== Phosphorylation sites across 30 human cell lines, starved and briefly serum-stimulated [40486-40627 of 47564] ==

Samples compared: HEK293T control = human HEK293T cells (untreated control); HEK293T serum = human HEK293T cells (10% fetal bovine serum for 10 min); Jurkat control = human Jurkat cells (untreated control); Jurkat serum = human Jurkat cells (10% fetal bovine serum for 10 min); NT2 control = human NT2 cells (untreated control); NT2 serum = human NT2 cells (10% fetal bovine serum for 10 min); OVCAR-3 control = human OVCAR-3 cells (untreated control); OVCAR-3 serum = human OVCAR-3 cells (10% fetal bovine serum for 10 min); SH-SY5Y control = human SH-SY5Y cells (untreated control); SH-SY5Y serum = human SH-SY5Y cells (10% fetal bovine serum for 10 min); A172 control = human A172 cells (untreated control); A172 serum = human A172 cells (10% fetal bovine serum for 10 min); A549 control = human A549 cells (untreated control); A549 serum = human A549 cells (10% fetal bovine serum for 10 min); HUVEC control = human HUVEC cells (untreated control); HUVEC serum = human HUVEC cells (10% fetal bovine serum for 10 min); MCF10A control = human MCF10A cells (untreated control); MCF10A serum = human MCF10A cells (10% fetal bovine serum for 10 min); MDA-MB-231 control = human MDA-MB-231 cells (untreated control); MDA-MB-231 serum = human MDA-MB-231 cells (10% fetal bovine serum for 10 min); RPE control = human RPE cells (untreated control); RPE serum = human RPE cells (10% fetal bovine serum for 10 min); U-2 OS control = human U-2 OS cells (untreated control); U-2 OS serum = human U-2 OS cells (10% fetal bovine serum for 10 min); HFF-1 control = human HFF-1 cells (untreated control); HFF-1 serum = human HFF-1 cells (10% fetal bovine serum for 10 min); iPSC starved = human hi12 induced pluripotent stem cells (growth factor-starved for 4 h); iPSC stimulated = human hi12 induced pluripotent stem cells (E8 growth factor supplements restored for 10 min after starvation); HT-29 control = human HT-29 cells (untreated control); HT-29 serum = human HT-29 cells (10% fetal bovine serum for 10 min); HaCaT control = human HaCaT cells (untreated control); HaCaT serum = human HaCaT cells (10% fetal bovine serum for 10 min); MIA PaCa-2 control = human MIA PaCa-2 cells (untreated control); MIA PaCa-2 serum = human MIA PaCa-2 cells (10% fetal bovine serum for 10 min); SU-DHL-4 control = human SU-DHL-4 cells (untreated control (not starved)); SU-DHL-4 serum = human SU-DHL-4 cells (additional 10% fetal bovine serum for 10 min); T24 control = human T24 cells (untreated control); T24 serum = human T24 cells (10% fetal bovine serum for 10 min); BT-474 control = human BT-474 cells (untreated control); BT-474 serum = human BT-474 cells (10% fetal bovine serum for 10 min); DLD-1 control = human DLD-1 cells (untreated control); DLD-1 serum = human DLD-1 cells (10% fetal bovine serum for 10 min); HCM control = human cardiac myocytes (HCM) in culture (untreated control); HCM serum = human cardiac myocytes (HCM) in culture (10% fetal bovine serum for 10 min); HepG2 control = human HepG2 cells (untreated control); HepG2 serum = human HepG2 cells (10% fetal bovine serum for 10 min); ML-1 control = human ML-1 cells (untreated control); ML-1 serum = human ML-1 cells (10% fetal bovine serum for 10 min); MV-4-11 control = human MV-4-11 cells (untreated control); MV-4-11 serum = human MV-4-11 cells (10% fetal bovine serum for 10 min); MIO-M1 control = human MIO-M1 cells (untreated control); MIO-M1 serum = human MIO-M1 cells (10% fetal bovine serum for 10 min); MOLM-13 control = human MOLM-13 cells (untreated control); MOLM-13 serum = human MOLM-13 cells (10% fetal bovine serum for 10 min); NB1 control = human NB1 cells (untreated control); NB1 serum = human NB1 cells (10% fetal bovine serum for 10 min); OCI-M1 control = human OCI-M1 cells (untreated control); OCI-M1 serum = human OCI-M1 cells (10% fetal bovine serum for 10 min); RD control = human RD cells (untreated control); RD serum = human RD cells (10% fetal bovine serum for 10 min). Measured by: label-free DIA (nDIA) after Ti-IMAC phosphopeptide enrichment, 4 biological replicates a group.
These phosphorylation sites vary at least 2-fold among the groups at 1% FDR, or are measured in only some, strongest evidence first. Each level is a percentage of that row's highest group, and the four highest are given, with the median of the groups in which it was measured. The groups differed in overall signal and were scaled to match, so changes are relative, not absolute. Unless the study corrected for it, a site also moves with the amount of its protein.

KGD4 S56 [P82909]: ML-1 serum (100), MIO-M1 control (57), U-2 OS serum (55), MIO-M1 serum (46), median of 12 (23); MCM2 S32 [P49736]: Jurkat control (100), NT2 control (85), SH-SY5Y control (85), Jurkat serum (78), median of 16 (40); ARHGEF28 S1564 [Q8N1W1]: HUVEC serum (100), RPE serum (56), HUVEC control (54), T24 serum (44), median of 10 (16); DCLK2 T61 [Q8N568]: A172 control (100), A172 serum (79), NB1 control (26), HFF-1 control (15), median of 6 (15); ATP1A3 S625 [P13637]: HepG2 control (100), NB1 control (95), NB1 serum (81), HepG2 serum (70), median of 6 (70); CYP51A1 S179 [Q16850]: OCI-M1 control (100), OCI-M1 serum (88), HepG2 control (10), HepG2 serum (6); MDC1 S422 [Q14676]: U-2 OS control (100), iPSC stimulated (91), iPSC starved (72), U-2 OS serum (53), median of 6 (53); ELP5 S261 [Q8TE02]: MOLM-13 control (100), RD control (38), NT2 control (38), NT2 serum (20), median of 8 (12); UTRN S3301 [P46939]: MIO-M1 serum (100), MV-4-11 control (71), RPE control (36), A549 control (34), median of 12 (24); NFAT5 S134 [O94916]: iPSC stimulated (100), iPSC starved (77), NT2 control (30), RPE serum (15), median of 6 (15); PES1 S13 [O00541]: MOLM-13 serum (100), MOLM-13 control (70), OCI-M1 control (44), OCI-M1 serum (36), median of 6 (36); KMT2D T2323 [O14686]: U-2 OS serum (100), U-2 OS control (4).
TICRR S1623 [Q7Z2Z1]: Jurkat control (100), Jurkat serum (80), OCI-M1 control (48), NT2 control (44), median of 16 (13); PDZD8 S989 [Q8NEN9]: OCI-M1 control (100), SU-DHL-4 serum (22), SU-DHL-4 control (16), OCI-M1 serum (12), median of 6 (12); RABGAP1 T996 [Q9Y3P9]: OVCAR-3 serum (100), T24 serum (86), MIA PaCa-2 control (83), T24 control (72), median of 10 (35); DNAJA2 S147 [O60884]: RD control (100), HepG2 control (80), HepG2 serum (70), RD serum (59), median of 16 (25); PIAS1 S522 [O75925]: MV-4-11 serum (100), U-2 OS control (79), U-2 OS serum (69), RD serum (36), median of 8 (26); APAF1 S98 [O14727]: T24 control (100), T24 serum (3); AKAP13 S1559 [Q12802]: HaCaT control (100), HaCaT serum (4); DTX3L T89 [Q8TDB6]: HCM serum (100), HCM control (47), HaCaT control (14), HaCaT serum (8); ASPSCR1 S274 [Q9BZE9]: HepG2 control (100), MIO-M1 serum (69), HepG2 serum (55), BT-474 control (51), median of 12 (27); ANKRD50 T2 [Q9ULJ7]: T24 serum (100), T24 control (55), HaCaT serum (18), HaCaT control (4); FSIP1 S338 [Q8NA03]: HUVEC control (100), U-2 OS control (48), MDA-MB-231 control (43), U-2 OS serum (12), median of 6 (12); SLAIN2 S59 [Q9P270]: OVCAR-3 serum (100), MDA-MB-231 control (59), OVCAR-3 control (13), MDA-MB-231 serum (3).
RBM39 S100 [Q14498]: SU-DHL-4 control (100), SU-DHL-4 serum (99), OVCAR-3 control (50), OVCAR-3 serum (50), median of 8 (29); MEDAG S264 [Q5VYS4]: HCM control (100), HCM serum (52), HUVEC serum (19), HUVEC control (19); AFAP1 T546 [Q8N556]: MIA PaCa-2 serum (100), HaCaT serum (23), MIA PaCa-2 control (5), HaCaT control (4); ZBTB17 S357 [Q13105]: Jurkat control (100), OCI-M1 control (85), MV-4-11 control (68), MV-4-11 serum (44), median of 10 (35); NFRKB S736 [Q6P4R8]: MCF10A control (100), HT-29 control (48), MCF10A serum (33), HT-29 serum (5); DCP1A S367 [Q9NPI6]: OVCAR-3 serum (100), ML-1 control (90), HCM control (26), MV-4-11 control (23), median of 8 (23); PDS5B S1139 [Q9NTI5]: OVCAR-3 control (100), OVCAR-3 serum (65), SU-DHL-4 control (55), RD serum (54), median of 16 (24); ATRX S784 [P46100]: MIA PaCa-2 serum (100), MIA PaCa-2 control (57), SU-DHL-4 serum (54), HaCaT serum (51), median of 6 (51); OBI1 S516 [Q5W0B1]: HCM serum (100), HCM control (50), MOLM-13 control (22), MOLM-13 serum (7); CASKIN2 T1138 [Q8WXE0]: NB1 serum (100), HepG2 serum (26), HepG2 control (22), NB1 control (4); AMOTL1 S76 [Q8IY63]: HaCaT control (100), HaCaT serum (93), OCI-M1 serum (23), OCI-M1 control (10); MTMR10 S330 [Q9NXD2]: HT-29 control (100), HT-29 serum (3).
JADE3 T678 [Q92613]: HaCaT serum (100), HaCaT control (4); TBCB T178 [Q99426]: MIO-M1 serum (100), MOLM-13 serum (54), MOLM-13 control (40), MDA-MB-231 serum (19), median of 6 (19); ZBTB8B T222 [Q8NAP8]: SH-SY5Y control (100), SH-SY5Y serum (82), NT2 control (65), NT2 serum (57), median of 8 (47); RAD51AP1 S280 [Q96B01]: NT2 control (100), NT2 serum (79), OCI-M1 control (67), OCI-M1 serum (66), median of 16 (30); WIPF2 S308 [Q8TF74]: OVCAR-3 control (100), DLD-1 serum (36), DLD-1 control (33), OVCAR-3 serum (19), median of 6 (19); PCNX3 S139 [Q9H6A9]: NB1 control (100), NB1 serum (5); OGFR S361 [Q9NZT2]: T24 serum (100), U-2 OS serum (86), Jurkat serum (81), OVCAR-3 serum (78), median of 14 (51); ATRX S1978 [P46100]: SH-SY5Y serum (100), SH-SY5Y control (76), HaCaT serum (43), MIA PaCa-2 control (36), median of 6 (36); SMPD3 S291 [Q9NY59]: HT-29 serum (100), HT-29 control (60), HFF-1 control (34), MV-4-11 control (26), median of 8 (24); GCC1 S450 [Q96CN9]: MIO-M1 serum (100), HEK293T control (66), MIA PaCa-2 control (62), OVCAR-3 control (49), median of 10 (30); AFF4 S224 [Q9UHB7]: SU-DHL-4 serum (100), SU-DHL-4 control (4); MAST2 S876 [Q6P0Q8]: A549 control (100), DLD-1 control (100), U-2 OS serum (63), A549 serum (60), median of 18 (25).
BLM S328 [P54132]: Jurkat control (100), Jurkat serum (92), HEK293T control (91), MOLM-13 control (89), median of 14 (57); ATP2B2 S18 [Q01814]: NB1 serum (100), ML-1 control (7), NB1 control (4), ML-1 serum (4); MAD1L1 S214 [Q9Y6D9]: SU-DHL-4 control (100), SU-DHL-4 serum (69), MOLM-13 serum (30), MOLM-13 control (25), median of 8 (19); BCLAF1 T661 [Q9NYF8]: T24 serum (100), SH-SY5Y control (66), HEK293T control (56), OVCAR-3 control (49), median of 16 (24); PWWP3A S235 [Q2TAK8]: RD serum (100), RD control (44), ML-1 control (13), ML-1 serum (7); SLC7A5P1 S29 [Q8MH63]: iPSC stimulated (100), iPSC starved (97), OVCAR-3 serum (27), OVCAR-3 control (15); SERPINB2 T72 [P05120]: HaCaT serum (100), HaCaT control (3); LMO7 T1424 [Q8WWI1]: HFF-1 control (100), HFF-1 serum (5); PACS1 S531 [Q6VY07]: HUVEC control (100), HUVEC serum (84), NT2 control (45), SH-SY5Y serum (16), median of 6 (16); ISY1 S247 [Q9ULR0]: MIO-M1 serum (100), MIA PaCa-2 serum (93), iPSC starved (85), MIA PaCa-2 control (74), median of 22 (23); FAM124A S479 [Q86V42]: iPSC starved (100), iPSC stimulated (94), SH-SY5Y serum (51), SH-SY5Y control (38), median of 8 (25); SLC7A2 T467 [P52569]: iPSC starved (100), HepG2 control (98), iPSC stimulated (70), HEK293T control (40), median of 8 (40).
PKP2 T300 [Q99959]: MCF10A serum (100), DLD-1 serum (60), DLD-1 control (27), MCF10A control (3); KIAA1614 S718 [Q5VZ46]: HFF-1 serum (100), HFF-1 control (12), NT2 control (11), NT2 serum (7); UTRN S10 [P46939]: U-2 OS serum (100), U-2 OS control (73), MDA-MB-231 serum (46), MDA-MB-231 control (19), median of 6 (19); LRP6 S1564 [O75581]: U-2 OS control (100), U-2 OS serum (4); PHRF1 S1093 [Q9P1Y6]: OVCAR-3 control (100), NT2 control (67), OVCAR-3 serum (66), SH-SY5Y control (57), median of 8 (55); RAB11FIP1 S717 [Q6WKZ4]: iPSC stimulated (100), MOLM-13 serum (73), iPSC starved (52), MOLM-13 control (8); KIF13A Y1599 [Q9H1H9]: RPE serum (100), HCM serum (95), HCM control (93), RPE control (73), median of 8 (56); ANKRD36 S965 [A6QL64]: RD serum (100), RD control (56), NT2 serum (10), NT2 control (4); PLXNA1 T1640 [Q9UIW2]: RD serum (100), RD control (98), A172 control (53), A172 serum (51), median of 8 (34); CEP170B S1063 [Q9Y4F5]: BT-474 serum (100), BT-474 control (63), T24 serum (51), RD serum (48), median of 10 (29); ARHGAP18 S6 [Q8N392]: HT-29 serum (100), HT-29 control (4); NEK9 S706 [Q8TD19]: SU-DHL-4 control (100), SU-DHL-4 serum (69), MOLM-13 serum (43), MOLM-13 control (28), median of 6 (28).
WWC2 S1022 [Q6AWC2]: OVCAR-3 serum (100), OVCAR-3 control (94), OCI-M1 control (31), SH-SY5Y control (24), median of 8 (13); CRACDL S653 [Q6NV74]: OVCAR-3 control (100), OVCAR-3 serum (67), HT-29 serum (62), HT-29 control (48), median of 6 (48); NECTIN3 S469 [Q9NQS3]: U-2 OS serum (100), U-2 OS control (72), MDA-MB-231 serum (47), A549 serum (34), median of 8 (18); TMEM44 S459 [Q2T9K0]: HCM serum (100), HCM control (72), HUVEC serum (34), HUVEC control (31), median of 8 (8); SCRIB S1140 [Q14160]: OCI-M1 control (100), OVCAR-3 control (56), OVCAR-3 serum (48), SH-SY5Y serum (47), median of 12 (30); RPUSD4 S221 [Q96CM3]: NT2 control (100), OCI-M1 control (86), OCI-M1 serum (84), NT2 serum (52), median of 10 (28); RBM45 S9 [Q8IUH3]: A549 control (100), NT2 serum (79), SH-SY5Y control (76), NT2 control (75), median of 10 (64); IPO11 S343 [Q9UI26]: OCI-M1 serum (100), HEK293T control (67), MOLM-13 serum (49), HEK293T serum (44), median of 18 (28); DSC2 T783 [Q02487]: HaCaT serum (100), HaCaT control (50), OVCAR-3 control (31), OVCAR-3 serum (23), median of 6 (23); TXLNG S69 [Q9NUQ3]: HT-29 control (100), NT2 serum (94), HT-29 serum (67), NT2 control (64), median of 8 (30); TGIF2LX S19 [Q8IUE1]: SH-SY5Y control (100), SH-SY5Y serum (69), T24 control (21), T24 serum (20); GAPVD1 S1105 [Q14C86]: OVCAR-3 serum (100), MDA-MB-231 serum (86), OVCAR-3 control (53), MDA-MB-231 control (32), median of 6 (32).
SBF1 T120 [O95248]: U-2 OS serum (100), U-2 OS control (15), MCF10A serum (14), MCF10A control (5); EIF3J S72 [O75822]: OVCAR-3 control (100), Jurkat control (56), Jurkat serum (50), OVCAR-3 serum (6); BCR S382 [P11274]: HUVEC control (100), SU-DHL-4 serum (44), Jurkat control (39), Jurkat serum (38), median of 6 (38); APC2 S710 [O95996]: NB1 serum (100), NB1 control (89), SH-SY5Y serum (13), SH-SY5Y control (13); HCK T36 [P08631]: MV-4-11 control (100), MV-4-11 serum (88), MOLM-13 serum (25), MOLM-13 control (24); FLNC S1975 [Q14315]: HFF-1 control (100), RD control (89), U-2 OS serum (56), HFF-1 serum (50), median of 10 (25); KCTD3 S604 [Q9Y597]: HaCaT control (100), MIO-M1 control (100), HaCaT serum (92), MDA-MB-231 serum (80), median of 18 (43); IQCE T596 [Q6IPM2]: HaCaT control (100), HaCaT serum (88), MDA-MB-231 serum (37), MDA-MB-231 control (35), median of 8 (30); TTLL12 S455 [Q14166]: SU-DHL-4 control (100), MOLM-13 serum (97), SU-DHL-4 serum (86), MOLM-13 control (59), median of 14 (37); SYNPO2L S427 [Q9H987]: RD serum (100), RD control (99), HFF-1 control (65), HFF-1 serum (16); OBSL1 T132 [O75147]: HEK293T control (100), HEK293T serum (80), ML-1 serum (14), ML-1 control (9); ATIC S269 [P31939]: MOLM-13 serum (100), MOLM-13 control (72), OCI-M1 serum (33), OCI-M1 control (13).
SLC29A3 S280 [Q9BZD2]: ML-1 serum (100), OCI-M1 serum (41), OCI-M1 control (37), ML-1 control (28), median of 6 (28); GIT1 S514 [Q9Y2X7]: iPSC starved (100), iPSC stimulated (95), MIA PaCa-2 control (48), MIA PaCa-2 serum (37), median of 6 (37); SIPA1L1 T1405 [O43166]: OVCAR-3 serum (100), RD control (11), RD serum (4), OVCAR-3 control (3); ACACA T1212 [Q13085]: NB1 control (100), iPSC stimulated (25), iPSC starved (14), NB1 serum (2); HACE1 T386 [Q8IYU2]: A549 serum (100), OVCAR-3 control (50), HaCaT control (18), HaCaT serum (16), median of 6 (16); PRKDC S3229 [P78527]: MOLM-13 serum (100), MOLM-13 control (80), OCI-M1 serum (77), OCI-M1 control (41), median of 6 (41); PPP4R1 S495 [Q8TF05]: MCF10A serum (100), OVCAR-3 serum (34), HUVEC serum (17), A172 serum (15), median of 8 (6); RDX Y291 [P35241]: MV-4-11 serum (100), MV-4-11 control (87), MOLM-13 serum (19), OCI-M1 control (18), median of 6 (18); TESK2 S456 [Q96S53]: NT2 serum (100), OCI-M1 serum (78), MOLM-13 control (67), OCI-M1 control (56), median of 24 (34); RAB12 S25 [Q6IQ22]: OVCAR-3 control (100), T24 control (47), T24 serum (45), OVCAR-3 serum (38), median of 10 (23); CUX1 S402 [P39880]: RPE control (100), Jurkat control (84), Jurkat serum (55), A172 control (52), median of 16 (33); RREB1 S1238 [Q92766]: MOLM-13 control (100), OCI-M1 control (79), MOLM-13 serum (77), MV-4-11 control (60), median of 10 (57).
KCNH2 S1021 [Q12809]: SH-SY5Y control (100), SH-SY5Y serum (7); ASH1L S1709 [Q9NR48]: MCF10A serum (100), HaCaT control (88), NB1 control (70), SH-SY5Y control (58), median of 16 (30); PITPNM1 Y317 [O00562]: NB1 serum (100), MOLM-13 control (89), NT2 serum (82), MOLM-13 serum (80), median of 6 (80); TRIOBP Y2325 [Q9H2D6]: HUVEC serum (100), HUVEC control (91), RPE serum (69), HFF-1 serum (67), median of 8 (64); TPR S379 [P12270]: HepG2 control (100), A549 control (81), RPE control (78), A549 serum (75), median of 60 (54); CENPVL3 S90 [A0A0U1RRI6]: iPSC stimulated (100), iPSC starved (96), NT2 control (86), NT2 serum (81), median of 6 (81); QSOX2 S113 [Q6ZRP7]: MCF10A control (100), MCF10A serum (3); ERF S137 [P50548]: U-2 OS serum (100), RPE serum (47), U-2 OS control (37), RPE control (26), median of 6 (26); URI1 S418 [O94763]: OVCAR-3 serum (100), MCF10A serum (71), HCM control (47), RD serum (44), median of 18 (14); LLGL2 S808 [Q6P1M3]: HaCaT control (100), DLD-1 control (94), DLD-1 serum (94), HaCaT serum (60), median of 6 (60); EIF4ENIF1 S746 [Q9NRA8]: MV-4-11 serum (100), NB1 serum (86), NB1 control (73), MOLM-13 serum (40), median of 6 (40); STAG2 S1096 [Q8N3U4]: SH-SY5Y serum (100), SH-SY5Y control (6), HEK293T control (6), HEK293T serum (5).
PGR S294 [P06401]: BT-474 serum (100), BT-474 control (5); WBP4 S213 [O75554]: SU-DHL-4 control (100), SU-DHL-4 serum (70), MOLM-13 serum (39), MOLM-13 control (24), median of 6 (24); MYO1C S1015 [O00159]: HFF-1 control (100), HepG2 control (98), HepG2 serum (88), HFF-1 serum (82), median of 10 (26); IGDCC3 S685 [Q8IVU1]: HepG2 serum (100), HepG2 control (80), NT2 control (34), NT2 serum (8); ROCK2 T635 [O75116]: OCI-M1 serum (100), OCI-M1 control (67), SU-DHL-4 serum (42), SU-DHL-4 control (2); TBKBP1 S105 [A7MCY6]: OCI-M1 control (100), OCI-M1 serum (95), iPSC stimulated (55), NT2 serum (43), median of 14 (22); DOK2 S34 [O60496]: MV-4-11 serum (100), MV-4-11 control (86), MOLM-13 control (20), MOLM-13 serum (8); KAT6B S1933 [Q8WYB5]: SU-DHL-4 control (100), SU-DHL-4 serum (84), HEK293T control (53), BT-474 serum (48), median of 12 (23); MAST4 S1886 [O15021]: HaCaT control (100), HaCaT serum (92), A549 control (7), A549 serum (6); HRC S119 [P23327]: RD serum (100), RD control (64), HepG2 serum (8), HepG2 control (6); CCSER1 S602 [Q9C0I3]: OVCAR-3 serum (100), OVCAR-3 control (6); JCAD S297 [Q9P266]: HFF-1 control (100), HFF-1 serum (51), MIO-M1 serum (12), MIO-M1 control (8), median of 6 (8).
PGM2 T304 [Q96G03]: MCF10A serum (100), MIO-M1 control (93), DLD-1 control (77), RPE control (68), median of 10 (31); RBBP5 S525 [Q15291]: T24 serum (100), MIA PaCa-2 control (79), HFF-1 serum (72), MIA PaCa-2 serum (69), median of 22 (42); OCLN S327 [Q16625]: iPSC starved (100), iPSC stimulated (56), OVCAR-3 serum (9), OVCAR-3 control (7); SRC Y187 [P12931]: A549 serum (100), A549 control (96), HT-29 serum (47), HT-29 control (40), median of 6 (40); SYNE2 S4978 [Q8WXH0]: MCF10A serum (100), MDA-MB-231 control (92), MCF10A control (75), BT-474 serum (66), median of 12 (42); CKAP5 S1469 [Q14008]: HCM control (100), MDA-MB-231 serum (26), MIO-M1 serum (22), MIO-M1 control (20), median of 10 (11); PPP1R37 S669 [O75864]: HaCaT serum (100), MIO-M1 control (37), ML-1 control (33), BT-474 serum (32), median of 12 (20); PTPN14 S328 [Q15678]: NT2 control (100), OVCAR-3 control (96), NT2 serum (93), OVCAR-3 serum (88), median of 8 (28); RAPH1 T1134 [Q70E73]: SH-SY5Y control (100), SH-SY5Y serum (8); RPRD1B S212 [Q9NQG5]: Jurkat control (100), Jurkat serum (69), MOLM-13 control (47), MV-4-11 control (47), median of 10 (27).